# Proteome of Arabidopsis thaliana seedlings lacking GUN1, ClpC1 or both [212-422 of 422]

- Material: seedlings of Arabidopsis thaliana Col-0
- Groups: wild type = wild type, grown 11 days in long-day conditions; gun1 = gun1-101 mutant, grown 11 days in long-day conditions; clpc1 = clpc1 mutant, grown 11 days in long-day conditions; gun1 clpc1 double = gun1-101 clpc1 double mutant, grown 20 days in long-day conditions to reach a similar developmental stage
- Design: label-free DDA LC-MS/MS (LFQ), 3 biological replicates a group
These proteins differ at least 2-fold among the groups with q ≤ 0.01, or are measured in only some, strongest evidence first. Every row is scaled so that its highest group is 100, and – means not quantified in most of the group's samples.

- rpoC1 – DNA-directed RNA polymerase subunit beta': wild type = 47, gun1 = 39, clpc1 = 100, gun1 clpc1 double = 56
- FIB2 – rRNA 2'-O-methyltransferase fibrillarin 2: wild type = 24, gun1 = –, clpc1 = 22, gun1 clpc1 double = 100
- FAB2 – Stearoyl-[acyl-carrier-protein] 9-desaturase 7, chloroplastic: wild type = 51, gun1 = 44, clpc1 = 100, gun1 clpc1 double = 91
- XK1 – D-ribulose kinase: wild type = 93, gun1 = 61, clpc1 = 100, gun1 clpc1 double = 27
- MRL7L – Thioredoxin-like fold domain-containing protein MRL7L, chloroplastic: wild type = 27, gun1 = –, clpc1 = 93, gun1 clpc1 double = 100
- PSRP6 – Large ribosomal subunit protein cL38: wild type = 57, gun1 = 58, clpc1 = 100, gun1 clpc1 double = 32
- FKBP16-4 – Peptidyl-prolyl cis-trans isomerase FKBP16-4, chloroplastic: wild type = 100, gun1 = 100, clpc1 = 68, gun1 clpc1 double = 44
- At2g29290 – Tropinone reductase homolog At2g29290: wild type = 88, gun1 = 100, clpc1 = 67, gun1 clpc1 double = 26
- At1g54860 – Glycoprotein membrane precursor GPI-anchored: wild type = 70, gun1 = 92, clpc1 = 100, gun1 clpc1 double = 33
- FKBP19 – Peptidyl-prolyl cis-trans isomerase FKBP19, chloroplastic: wild type = 100, gun1 = 97, clpc1 = 75, gun1 clpc1 double = 37
- ARC6 – Protein ACCUMULATION AND REPLICATION OF CHLOROPLASTS 6, chloroplastic: wild type = 21, gun1 = 56, clpc1 = 100, gun1 clpc1 double = 84
- petD – Cytochrome b6-f complex subunit 4: wild type = 93, gun1 = 100, clpc1 = 97, gun1 clpc1 double = 31
- ATTI6 – Defensin-like protein 197: wild type = 98, gun1 = 100, clpc1 = 68, gun1 clpc1 double = 39
- PTAC14 – Protein PLASTID TRANSCRIPTIONALLY ACTIVE 14: wild type = 41, gun1 = 49, clpc1 = 100, gun1 clpc1 double = 75
- GAPA1 – Glyceraldehyde-3-phosphate dehydrogenase GAPA1, chloroplastic: wild type = 100, gun1 = 85, clpc1 = 76, gun1 clpc1 double = 43
- rps2 – Small ribosomal subunit protein uS2c: wild type = 61, gun1 = 61, clpc1 = 100, gun1 clpc1 double = 45
- XYL1 – Alpha-xylosidase 1: wild type = 100, gun1 = 92, clpc1 = 82, gun1 clpc1 double = 43
- NUP205 – Nuclear pore complex protein NUP205: wild type = 90, gun1 = 100, clpc1 = 25, gun1 clpc1 double = 20
- FKBP13 – Peptidyl-prolyl cis-trans isomerase FKBP13, chloroplastic: wild type = 100, gun1 = 89, clpc1 = 79, gun1 clpc1 double = 39
- At5g14460 – Pseudouridine synthase family protein: wild type = –, gun1 = 31, clpc1 = 100, gun1 clpc1 double = 98
- rpoC2 – DNA-directed RNA polymerase subunit beta'': wild type = 40, gun1 = 41, clpc1 = 100, gun1 clpc1 double = 54
- EGY1 – Probable zinc metalloprotease EGY1, chloroplastic: wild type = 100, gun1 = 69, clpc1 = 73, gun1 clpc1 double = 26
- TIC55 – Protein TIC 55, chloroplastic: wild type = 100, gun1 = 99, clpc1 = 85, gun1 clpc1 double = 43
- At1g49750 – Leucine-rich repeat (LRR) family protein: wild type = 100, gun1 = 78, clpc1 = 73, gun1 clpc1 double = 35
- RPS1 – Small ribosomal subunit protein bS1c: wild type = 55, gun1 = 58, clpc1 = 100, gun1 clpc1 double = 46
- CYP74A – Allene oxide synthase, chloroplastic: wild type = 97, gun1 = 100, clpc1 = 94, gun1 clpc1 double = 36
- IPMS1 – 2-isopropylmalate synthase 1, chloroplastic: wild type = 36, gun1 = 36, clpc1 = 100, gun1 clpc1 double = 83
- At1g54780 – UPF0603 protein At1g54780, chloroplastic: wild type = 93, gun1 = 100, clpc1 = 80, gun1 clpc1 double = 41
- LPA3 – Protein LPA3: wild type = 100, gun1 = 90, clpc1 = 79, gun1 clpc1 double = 38
- LOX2 – Lipoxygenase 2, chloroplastic: wild type = 100, gun1 = 83, clpc1 = 93, gun1 clpc1 double = 31
- MAP1B – Methionine aminopeptidase 1B, chloroplastic: wild type = 45, gun1 = 47, clpc1 = 100, gun1 clpc1 double = 86
- rps5 – Small ribosomal subunit protein uS5c: wild type = 56, gun1 = 54, clpc1 = 100, gun1 clpc1 double = 44
- SSU2 – 3-isopropylmalate dehydratase small subunit 2: wild type = 39, gun1 = 32, clpc1 = 54, gun1 clpc1 double = 100
- BGLU44 – Beta-glucosidase 44: wild type = 96, gun1 = 88, clpc1 = 100, gun1 clpc1 double = 45
- ABCB28 – ABC transporter B family member 28: wild type = 100, gun1 = 88, clpc1 = 76, gun1 clpc1 double = 33
- HSP70-3 – Heat shock 70 kDa protein 3: wild type = 46, gun1 = 45, clpc1 = 50, gun1 clpc1 double = 100
- At5g47190 – Large ribosomal subunit protein bL19cy: wild type = 72, gun1 = 63, clpc1 = 100, gun1 clpc1 double = 34
- UGT75B1 – UDP-glycosyltransferase 75B1: wild type = 92, gun1 = 100, clpc1 = 59, gun1 clpc1 double = 33
- GSTL2 – Glutathione S-transferase L2, chloroplastic: wild type = 100, gun1 = 98, clpc1 = 72, gun1 clpc1 double = 38
- RAF1.1 – Rubisco accumulation factor 1.1, chloroplastic: wild type = 45, gun1 = 42, clpc1 = 100, gun1 clpc1 double = 42
- AT3G04260.1 – plastid transcriptionally active 3: wild type = 44, gun1 = 37, clpc1 = 100, gun1 clpc1 double = 73
- LFNR2 – Ferredoxin--NADP reductase, leaf isozyme 2, chloroplastic: wild type = 99, gun1 = 100, clpc1 = 82, gun1 clpc1 double = 39
- AT2G04039.2 – unknown protein: wild type = 69, gun1 = 100, clpc1 = 84, gun1 clpc1 double = 26
- GPX8 – Probable glutathione peroxidase 8: wild type = 100, gun1 = 75, clpc1 = 58, gun1 clpc1 double = 25
- RPS17 – Small ribosomal subunit protein uS17c: wild type = 57, gun1 = 65, clpc1 = 100, gun1 clpc1 double = 27
- At2g44920 – Thylakoid lumenal 15 kDa protein 1, chloroplastic: wild type = 85, gun1 = 100, clpc1 = 84, gun1 clpc1 double = 33
- AT5G26280 – TRAF-like family protein: wild type = 28, gun1 = 65, clpc1 = 58, gun1 clpc1 double = 100
- PSAE2 – Photosystem I reaction center subunit IV B, chloroplastic: wild type = 100, gun1 = 99, clpc1 = 90, gun1 clpc1 double = 37
- PSB27-2 – Photosystem II D1 precursor processing protein PSB27-H2, chloroplastic: wild type = 100, gun1 = 95, clpc1 = 54, gun1 clpc1 double = 24
- TIL – Temperature-induced lipocalin-1: wild type = 41, gun1 = 52, clpc1 = 61, gun1 clpc1 double = 100
- At4g33500 – Probable protein phosphatase 2C 62: wild type = 82, gun1 = 63, clpc1 = 100, gun1 clpc1 double = 27
- RPL15 – Large ribosomal subunit protein uL15c: wild type = 51, gun1 = 55, clpc1 = 100, gun1 clpc1 double = 45
- RPS16-1 – Small ribosomal subunit protein bS16cy: wild type = 74, gun1 = 68, clpc1 = 100, gun1 clpc1 double = 45
- STR4 – Rhodanese-like domain-containing protein 4, chloroplastic: wild type = 100, gun1 = 94, clpc1 = 86, gun1 clpc1 double = 48
- RPL17 – Large ribosomal subunit protein bL17c: wild type = 61, gun1 = 57, clpc1 = 100, gun1 clpc1 double = 39
- RPL9 – Large ribosomal subunit protein bL9c: wild type = 61, gun1 = 57, clpc1 = 100, gun1 clpc1 double = 43
- At3g02730 – Thioredoxin F1, chloroplastic: wild type = 93, gun1 = 95, clpc1 = 100, gun1 clpc1 double = 40
- PSRP5 – Large ribosomal subunit protein cL37: wild type = 67, gun1 = 58, clpc1 = 100, gun1 clpc1 double = 37
- PATL1 – Patellin-1: wild type = 89, gun1 = 100, clpc1 = 88, gun1 clpc1 double = 42
- VDE1 – Violaxanthin de-epoxidase, chloroplastic: wild type = 85, gun1 = 100, clpc1 = 69, gun1 clpc1 double = 37
- At5g51010 – Rubredoxin-like superfamily protein: wild type = 72, gun1 = 84, clpc1 = 100, gun1 clpc1 double = 40
- RPS13 – Small ribosomal subunit protein uS13c: wild type = 54, gun1 = 55, clpc1 = 100, gun1 clpc1 double = 45
- PAP9 – Probable plastid-lipid-associated protein 9, chloroplastic: wild type = 100, gun1 = 86, clpc1 = 87, gun1 clpc1 double = 31
- rpl14 – Large ribosomal subunit protein uL14c: wild type = 60, gun1 = 55, clpc1 = 100, gun1 clpc1 double = 46
- GLU2 – Ferredoxin-dependent glutamate synthase 2, chloroplastic: wild type = 37, gun1 = 37, clpc1 = 84, gun1 clpc1 double = 100
- FKBP16-1 – Peptidyl-prolyl cis-trans isomerase FKBP16-1, chloroplastic: wild type = 76, gun1 = 100, clpc1 = 60, gun1 clpc1 double = 30
- RPL5 – Large ribosomal subunit protein uL5c: wild type = 55, gun1 = 54, clpc1 = 100, gun1 clpc1 double = 48
- AT3G61870 – unknown protein: wild type = 100, gun1 = 81, clpc1 = 78, gun1 clpc1 double = 35
- OVA5 – Lysine--tRNA ligase, chloroplastic/mitochondrial: wild type = 50, gun1 = 44, clpc1 = 100, gun1 clpc1 double = 81
- At2g44870 – unknown protein: wild type = –, gun1 = 34, clpc1 = 100, gun1 clpc1 double = 66
- ABCI7 – Protein ABCI7, chloroplastic: wild type = 48, gun1 = 43, clpc1 = 100, gun1 clpc1 double = 75
- rps15 – Small ribosomal subunit protein uS15c: wild type = 52, gun1 = 56, clpc1 = 100, gun1 clpc1 double = 43
- STN7 – Serine/threonine-protein kinase STN7, chloroplastic: wild type = 85, gun1 = 91, clpc1 = 100, gun1 clpc1 double = 37
- IVD – Isovaleryl-CoA dehydrogenase, mitochondrial: wild type = 37, gun1 = 43, clpc1 = 100, gun1 clpc1 double = 58
- HCF107 – Protein high chlorophyll fluorescent 107: wild type = 51, gun1 = 46, clpc1 = 100, gun1 clpc1 double = 28
- AT3G43540 – Protein of unknown function (DUF1350): wild type = 100, gun1 = 98, clpc1 = 77, gun1 clpc1 double = 48
- CSP41B – Chloroplast stem-loop binding protein of 41 kDa b, chloroplastic: wild type = 100, gun1 = 88, clpc1 = 75, gun1 clpc1 double = 48
- MURE – UDP-N-acetylmuramoyl-L-alanyl-D-glutamate--2,6-diaminopimelate ligase MurE homolog, chloroplastic: wild type = 46, gun1 = 38, clpc1 = 100, gun1 clpc1 double = 71
- CP12-2 – Calvin cycle protein CP12-2, chloroplastic: wild type = 89, gun1 = 93, clpc1 = 100, gun1 clpc1 double = 39
- At4g26370 – antitermination NusB domain-containing protein: wild type = 37, gun1 = 32, clpc1 = 94, gun1 clpc1 double = 100
- AT5G38520 – alpha/beta-Hydrolases superfamily protein: wild type = 99, gun1 = 100, clpc1 = 69, gun1 clpc1 double = 36
- At3g53560 – Tetratricopeptide repeat (TPR)-like superfamily protein: wild type = 48, gun1 = 45, clpc1 = 73, gun1 clpc1 double = 100
- At1g29660 – GDSL esterase/lipase At1g29660: wild type = 100, gun1 = 96, clpc1 = 56, gun1 clpc1 double = 44
- rps3 – Small ribosomal subunit protein uS3c: wild type = 55, gun1 = 53, clpc1 = 100, gun1 clpc1 double = 48
- At2g03420 – unknown protein: wild type = 53, gun1 = 100, clpc1 = 58, gun1 clpc1 double = 27
- PMDH2 – Malate dehydrogenase 2, peroxisomal: wild type = 100, gun1 = 100, clpc1 = 75, gun1 clpc1 double = 47
- RPL21 – Large ribosomal subunit protein bL21c: wild type = 48, gun1 = 47, clpc1 = 100, gun1 clpc1 double = 50
- BPG2 – GTP-binding protein BRASSINAZOLE INSENSITIVE PALE GREEN 2, chloroplastic: wild type = 45, gun1 = 38, clpc1 = 100, gun1 clpc1 double = 70
- At1g15730 – Cobalamin biosynthesis CobW-like protein: wild type = 45, gun1 = 32, clpc1 = 100, gun1 clpc1 double = 83
- AT5G03880.1 – Thioredoxin family protein: wild type = 93, gun1 = 100, clpc1 = 80, gun1 clpc1 double = 41
- GLUTRBP – Glutamyl-tRNA reductase-binding protein, chloroplastic: wild type = 38, gun1 = 37, clpc1 = 54, gun1 clpc1 double = 100
- PSRP2 – Small ribosomal subunit protein cS22: wild type = 47, gun1 = 50, clpc1 = 100, gun1 clpc1 double = 55
- SPP – Stromal processing peptidase, chloroplastic: wild type = 52, gun1 = 50, clpc1 = 100, gun1 clpc1 double = 98
- CYP37 – Peptidyl-prolyl cis-trans isomerase CYP37, chloroplastic: wild type = 100, gun1 = 100, clpc1 = 75, gun1 clpc1 double = 48
- At1g32160 – Protein of unknown function (DUF760): wild type = 96, gun1 = 92, clpc1 = 100, gun1 clpc1 double = 35
- FKBP62 – Peptidyl-prolyl cis-trans isomerase FKBP62: wild type = 47, gun1 = 52, clpc1 = 57, gun1 clpc1 double = 100
- LIL3.1 – Light-harvesting complex-like protein 3 isotype 1, chloroplastic: wild type = 81, gun1 = 82, clpc1 = 100, gun1 clpc1 double = 45
- RPS9 – Small ribosomal subunit protein uS9c: wild type = 56, gun1 = 56, clpc1 = 100, gun1 clpc1 double = 44
- RPS6 – Small ribosomal subunit protein bS6c: wild type = 52, gun1 = 56, clpc1 = 100, gun1 clpc1 double = 40
- RFNR1 – Ferredoxin--NADP reductase, root isozyme 1, chloroplastic: wild type = 34, gun1 = 43, clpc1 = 42, gun1 clpc1 double = 100
- RIBA1 – Bifunctional riboflavin biosynthesis protein RIBA 1, chloroplastic: wild type = 45, gun1 = 41, clpc1 = 88, gun1 clpc1 double = 100
- At1g03680 – Thioredoxin M1, chloroplastic: wild type = 100, gun1 = 99, clpc1 = 96, gun1 clpc1 double = 39
- RPL6 – Large ribosomal subunit protein uL6c: wild type = 55, gun1 = 50, clpc1 = 100, gun1 clpc1 double = 46
- AT3G23700.1 – Nucleic acid-binding proteins superfamily: wild type = 78, gun1 = 76, clpc1 = 100, gun1 clpc1 double = 46
- NTRC – NADPH-dependent thioredoxin reductase 3: wild type = 96, gun1 = 100, clpc1 = 86, gun1 clpc1 double = 48
- SKL2 – Probable inactive shikimate kinase like 2, chloroplastic: wild type = 52, gun1 = 45, clpc1 = 100, gun1 clpc1 double = 89
- rps14 – Small ribosomal subunit protein uS14c: wild type = 58, gun1 = 53, clpc1 = 100, gun1 clpc1 double = 40
- At4g13200 – Uncharacterized protein At4g13200, chloroplastic: wild type = 98, gun1 = 100, clpc1 = 80, gun1 clpc1 double = 39
- RPL29 – Large ribosomal subunit protein uL29c: wild type = 58, gun1 = 47, clpc1 = 100, gun1 clpc1 double = 36
- PES1 – Phytyl ester synthase 1, chloroplastic: wild type = 58, gun1 = 40, clpc1 = 100, gun1 clpc1 double = 72
- EMB86 – Alanine--tRNA ligase, chloroplastic/mitochondrial: wild type = 65, gun1 = 62, clpc1 = 100, gun1 clpc1 double = 46
- AT5G48220 – Aldolase-type TIM barrel family protein: wild type = 100, gun1 = 91, clpc1 = 98, gun1 clpc1 double = 32
- TPT – Triose phosphate/phosphate translocator TPT, chloroplastic: wild type = 100, gun1 = 80, clpc1 = 71, gun1 clpc1 double = 47
- At2g05310 – unknown protein: wild type = 87, gun1 = 100, clpc1 = 72, gun1 clpc1 double = 45
- CURT1B – Protein CURVATURE THYLAKOID 1B, chloroplastic: wild type = 94, gun1 = 100, clpc1 = 54, gun1 clpc1 double = 49
- At1g49975 – INVOLVED IN: photosynthesis: wild type = 97, gun1 = 100, clpc1 = 86, gun1 clpc1 double = 35
- RPL10 – Large ribosomal subunit protein uL10c: wild type = 64, gun1 = 60, clpc1 = 100, gun1 clpc1 double = 49
- At4g31210 – DNA topoisomerase, type IA, core: wild type = 50, gun1 = 35, clpc1 = 100, gun1 clpc1 double = 72
- AT2G32650 – RmlC-like cupins superfamily protein: wild type = 47, gun1 = 34, clpc1 = 100, gun1 clpc1 double = 53
- DSP4 – Phosphoglucan phosphatase DSP4, chloroplastic: wild type = 64, gun1 = 56, clpc1 = 100, gun1 clpc1 double = 39
- rps12-A – Small ribosomal subunit protein uS12cz/uS12cy: wild type = 63, gun1 = 49, clpc1 = 100, gun1 clpc1 double = 43
- RPL31 – Large ribosomal subunit protein bL31c: wild type = 63, gun1 = 61, clpc1 = 100, gun1 clpc1 double = 46
- At4g34290 – SWIB/MDM2 domain superfamily protein: wild type = 37, gun1 = 44, clpc1 = 100, gun1 clpc1 double = 99
- AT4G39960.1 – Molecular chaperone Hsp40/DnaJ family protein: wild type = 47, gun1 = 43, clpc1 = 100, gun1 clpc1 double = 92
- GAPA2 – Glyceraldehyde-3-phosphate dehydrogenase GAPA2, chloroplastic: wild type = 100, gun1 = 84, clpc1 = 68, gun1 clpc1 double = 46
- THF1 – Protein THYLAKOID FORMATION 1, chloroplastic: wild type = 100, gun1 = 95, clpc1 = 96, gun1 clpc1 double = 48
- EXL1 – Protein EXORDIUM-like 1: wild type = 32, gun1 = 33, clpc1 = 100, gun1 clpc1 double = 86
- RPL3A – Large ribosomal subunit protein uL3c: wild type = 56, gun1 = 54, clpc1 = 100, gun1 clpc1 double = 48
- GBSS1 – Granule-bound starch synthase 1, chloroplastic/amyloplastic: wild type = 50, gun1 = 51, clpc1 = 100, gun1 clpc1 double = 38
- AT3G28300.1 – Protein of unknown function (DUF677): wild type = 36, gun1 = 32, clpc1 = 55, gun1 clpc1 double = 100
- LSMT-L – [Fructose-bisphosphate aldolase]-lysine N-methyltransferase, chloroplastic: wild type = 81, gun1 = 69, clpc1 = 100, gun1 clpc1 double = 40
- At4g13500 – unknown protein: wild type = 98, gun1 = 100, clpc1 = 75, gun1 clpc1 double = 37
- MORF2 – Multiple organellar RNA editing factor 2, chloroplastic: wild type = 43, gun1 = 43, clpc1 = 100, gun1 clpc1 double = 61
- CCD4 – Probable carotenoid cleavage dioxygenase 4, chloroplastic: wild type = 100, gun1 = 86, clpc1 = 90, gun1 clpc1 double = 36
- RPL27 – Large ribosomal subunit protein bL27c: wild type = 72, gun1 = 65, clpc1 = 100, gun1 clpc1 double = 49
- ZEP – Zeaxanthin epoxidase, chloroplastic: wild type = 61, gun1 = 65, clpc1 = 100, gun1 clpc1 double = 50
- AT2G26340 – unknown protein: wild type = 95, gun1 = 100, clpc1 = 84, gun1 clpc1 double = 44
- At5g02940 – Putative ion channel POLLUX-like 1: wild type = 93, gun1 = 83, clpc1 = 100, gun1 clpc1 double = 43
- At3g59780 – Rhodanese/Cell cycle control phosphatase superfamily protein: wild type = 95, gun1 = 100, clpc1 = 67, gun1 clpc1 double = 44
- At4g27700 – Rhodanese-like domain-containing protein 14, chloroplastic: wild type = 100, gun1 = 98, clpc1 = 58, gun1 clpc1 double = 45
- LTO1 – Thiol-disulfide oxidoreductase LTO1: wild type = 100, gun1 = 93, clpc1 = 74, gun1 clpc1 double = 34
- SBE2.1 – 1,4-alpha-glucan-branching enzyme 2-1, chloroplastic/amyloplastic: wild type = 84, gun1 = 82, clpc1 = 100, gun1 clpc1 double = 43
- At1g32220 – Uncharacterized protein At1g32220, chloroplastic: wild type = 85, gun1 = 71, clpc1 = 100, gun1 clpc1 double = 37
- rpl20 – Large ribosomal subunit protein bL20c: wild type = 45, gun1 = 53, clpc1 = 100, gun1 clpc1 double = 44
- HISN1A – ATP phosphoribosyltransferase 1, chloroplastic: wild type = 49, gun1 = 43, clpc1 = 100, gun1 clpc1 double = 90
- RPL12C/RPL12A – Large ribosomal subunit protein bL12cx: wild type = 62, gun1 = 60, clpc1 = 100, gun1 clpc1 double = 46
- AK1 – Aspartokinase 1, chloroplastic: wild type = 52, gun1 = 46, clpc1 = 98, gun1 clpc1 double = 100
- EXL4 – Protein EXORDIUM-like 4: wild type = 33, gun1 = 45, clpc1 = 67, gun1 clpc1 double = 100
- SRX – Sulfiredoxin, chloroplastic/mitochondrial: wild type = 100, gun1 = 90, clpc1 = 82, gun1 clpc1 double = 44
- FTSZ2-1 – Cell division protein FtsZ homolog 2-1, chloroplastic: wild type = 54, gun1 = 48, clpc1 = 100, gun1 clpc1 double = 73
- LTP6 – Non-specific lipid-transfer protein 6: wild type = 36, gun1 = –, clpc1 = 44, gun1 clpc1 double = 100
- At4g17560 – Large ribosomal subunit protein bL19cz: wild type = 57, gun1 = 49, clpc1 = 100, gun1 clpc1 double = 43
- HHL1 – Protein HHL1, chloroplastic: wild type = 82, gun1 = 93, clpc1 = 100, gun1 clpc1 double = 48
- At2g36145 – unknown protein: wild type = 100, gun1 = 98, clpc1 = 83, gun1 clpc1 double = 41
- MRL1 – Pentatricopeptide repeat-containing protein MRL1, chloroplastic: wild type = 51, gun1 = 43, clpc1 = 100, gun1 clpc1 double = 55
- TIC56 – Protein TIC 56, chloroplastic: wild type = 80, gun1 = 44, clpc1 = 100, gun1 clpc1 double = 68
- GLB1 – Nitrogen regulatory protein P-II homolog: wild type = 92, gun1 = 90, clpc1 = 100, gun1 clpc1 double = 48
- RPN9B – 26S proteasome non-ATPase regulatory subunit 13 homolog B: wild type = 38, gun1 = 46, clpc1 = 40, gun1 clpc1 double = 100
- AT2G21385 – unknown protein: wild type = 100, gun1 = 87, clpc1 = 99, gun1 clpc1 double = 49
- At5g64380 – Inositol monophosphatase family protein: wild type = 87, gun1 = 86, clpc1 = 100, gun1 clpc1 double = 41
- PATL2 – Patellin-2: wild type = 94, gun1 = 100, clpc1 = 100, gun1 clpc1 double = 49
- PRMT11 – Protein arginine N-methyltransferase 1.1: wild type = 40, gun1 = 45, clpc1 = 39, gun1 clpc1 double = 100
- AT5G06220 – LETM1-like protein: wild type = 41, gun1 = 51, clpc1 = 90, gun1 clpc1 double = 100
- DEGP8 – Protease Do-like 8, chloroplastic: wild type = 99, gun1 = 100, clpc1 = 80, gun1 clpc1 double = 39
- At5g35170 – Adenylate kinase 5, chloroplastic: wild type = 100, gun1 = 94, clpc1 = 80, gun1 clpc1 double = 46
- At5g05200 – Uncharacterized aarF domain-containing protein kinase At5g05200, chloroplastic: wild type = 60, gun1 = 49, clpc1 = 100, gun1 clpc1 double = 60
- ELF5A-3 – Eukaryotic translation initiation factor 5A-3: wild type = 61, gun1 = 53, clpc1 = 38, gun1 clpc1 double = 100
- AT2G10940 – Bifunctional inhibitor/lipid-transfer protein/seed storage 2S albumin superfamily protein: wild type = 100, gun1 = 81, clpc1 = 83, gun1 clpc1 double = 48
- rpl23-A – Large ribosomal subunit protein uL23cz/uL23cy: wild type = 56, gun1 = 46, clpc1 = 100, gun1 clpc1 double = 45
- AHASS2 – Acetolactate synthase small subunit 2, chloroplastic: wild type = 47, gun1 = 46, clpc1 = 100, gun1 clpc1 double = 53
- AT3G11560 – LETM1-like protein: wild type = 48, gun1 = 47, clpc1 = 100, gun1 clpc1 double = 85
- AT5G62350.1 – Plant invertase/pectin methylesterase inhibitor superfamily protein: wild type = 97, gun1 = 100, clpc1 = 83, gun1 clpc1 double = 44
- GLP1 – Germin-like protein subfamily 3 member 1: wild type = 100, gun1 = 88, clpc1 = 71, gun1 clpc1 double = 46
- rps18 – Small ribosomal subunit protein bS18c: wild type = 48, gun1 = 52, clpc1 = 100, gun1 clpc1 double = 53
- SKL1 – Probable inactive shikimate kinase like 1, chloroplastic: wild type = 50, gun1 = 50, clpc1 = 100, gun1 clpc1 double = 63
- RPS20 – Small ribosomal subunit protein bS20c: wild type = 56, gun1 = 55, clpc1 = 100, gun1 clpc1 double = 50
- ycf3 – Photosystem I assembly protein Ycf3: wild type = 59, gun1 = 51, clpc1 = 100, gun1 clpc1 double = 42
- At4g24090 – unknown protein: wild type = 48, gun1 = 40, clpc1 = 100, gun1 clpc1 double = 61
- At2g17695 – UPF0548 protein At2g17695: wild type = 100, gun1 = 74, clpc1 = 58, gun1 clpc1 double = 39
- AT5G13420.1 – Aldolase-type TIM barrel family protein: wild type = 48, gun1 = 52, clpc1 = 64, gun1 clpc1 double = 100
- At1g18060 – unknown protein: wild type = 100, gun1 = 79, clpc1 = 87, gun1 clpc1 double = 38
- RP1 – Pyruvate, phosphate dikinase regulatory protein 1, chloroplastic: wild type = 52, gun1 = 44, clpc1 = 100, gun1 clpc1 double = 72
- GDH2 – Glutamate dehydrogenase 2: wild type = 42, gun1 = 53, clpc1 = 76, gun1 clpc1 double = 100
- SOQ1 – Protein SUPPRESSOR OF QUENCHING 1, chloroplastic: wild type = 99, gun1 = 92, clpc1 = 100, gun1 clpc1 double = 45
- PAP3 – Probable plastid-lipid-associated protein 3, chloroplastic: wild type = 95, gun1 = 92, clpc1 = 100, gun1 clpc1 double = 49
- DRT112 – Plastocyanin major isoform, chloroplastic: wild type = 86, gun1 = 100, clpc1 = 75, gun1 clpc1 double = 49
- EMB2761 – Threonine--tRNA ligase, chloroplastic/mitochondrial 2: wild type = 51, gun1 = 49, clpc1 = 100, gun1 clpc1 double = 70
- PRS5 – Ribose-phosphate pyrophosphokinase 5, chloroplastic: wild type = 47, gun1 = 40, clpc1 = 100, gun1 clpc1 double = 82
- FLN1 – Fructokinase-like 1, chloroplastic: wild type = 56, gun1 = 48, clpc1 = 100, gun1 clpc1 double = 71
- PTAC12 – Protein PLASTID TRANSCRIPTIONALLY ACTIVE 12, chloroplastic: wild type = 51, gun1 = 43, clpc1 = 100, gun1 clpc1 double = 78
- PTAC5 – Protein disulfide isomerase pTAC5, chloroplastic: wild type = 73, gun1 = 68, clpc1 = 100, gun1 clpc1 double = 47
- NIFU1 – NifU-like protein 1, chloroplastic: wild type = 45, gun1 = 44, clpc1 = 100, gun1 clpc1 double = 84
- AT4G30720.1 – FAD/NAD(P)-binding oxidoreductase family protein: wild type = 44, gun1 = 47, clpc1 = 100, gun1 clpc1 double = 80
- LSF2 – Phosphoglucan phosphatase LSF2, chloroplastic: wild type = 100, gun1 = 81, clpc1 = 97, gun1 clpc1 double = 47
- RHM2 – Trifunctional UDP-glucose 4,6-dehydratase/UDP-4-keto-6-deoxy-D-glucose 3,5-epimerase/UDP-4-keto-L-rhamnose-reductase RHM2: wild type = 49, gun1 = 48, clpc1 = 51, gun1 clpc1 double = 100
- LUT2 – Lycopene epsilon cyclase, chloroplastic: wild type = 47, gun1 = 44, clpc1 = 100, gun1 clpc1 double = 72
- CSLE1 – Cellulose synthase-like protein E1: wild type = 100, gun1 = 82, clpc1 = 44, gun1 clpc1 double = 43
- At5g66470 – GTPase ERA-like, chloroplastic: wild type = 47, gun1 = 48, clpc1 = 100, gun1 clpc1 double = 83
- FLU – Protein FLUORESCENT IN BLUE LIGHT, chloroplastic: wild type = 83, gun1 = 59, clpc1 = 100, gun1 clpc1 double = 50
- SSL4 – Protein STRICTOSIDINE SYNTHASE-LIKE 4: wild type = 89, gun1 = 100, clpc1 = 62, gun1 clpc1 double = 43
- BAP1 – BON1-associated protein 1: wild type = 100, gun1 = 76, clpc1 = 50, gun1 clpc1 double = –
- GSDA – Guanosine deaminase: wild type = 44, gun1 = 52, clpc1 = 59, gun1 clpc1 double = 100
- SS4 – Probable starch synthase 4, chloroplastic/amyloplastic: wild type = 54, gun1 = 49, clpc1 = 100, gun1 clpc1 double = 72
- EGY2 – Probable zinc metalloprotease EGY2, chloroplastic: wild type = 100, gun1 = 88, clpc1 = 81, gun1 clpc1 double = 50
- TUBB8 – Tubulin beta-8 chain: wild type = 73, gun1 = 100, clpc1 = 71, gun1 clpc1 double = 47
- VTE1 – Tocopherol cyclase, chloroplastic: wild type = 69, gun1 = 100, clpc1 = 72, gun1 clpc1 double = 47
- At3g07670 – Rubisco methyltransferase family protein: wild type = 46, gun1 = 61, clpc1 = 100, gun1 clpc1 double = 59
- At1g77060 – Carboxyvinyl-carboxyphosphonate phosphorylmutase, chloroplastic: wild type = 99, gun1 = 82, clpc1 = 100, gun1 clpc1 double = 50
- AT3G08030 – Protein of unknown function, DUF642: wild type = 100, gun1 = 87, clpc1 = 67, gun1 clpc1 double = 49
- RPN3A – 26S proteasome non-ATPase regulatory subunit 3 homolog A: wild type = 49, gun1 = 51, clpc1 = 56, gun1 clpc1 double = 100
- HSP70-2/HSP70-18 – Heat shock 70 kDa protein 2: wild type = –, gun1 = –, clpc1 = –, gun1 clpc1 double = 100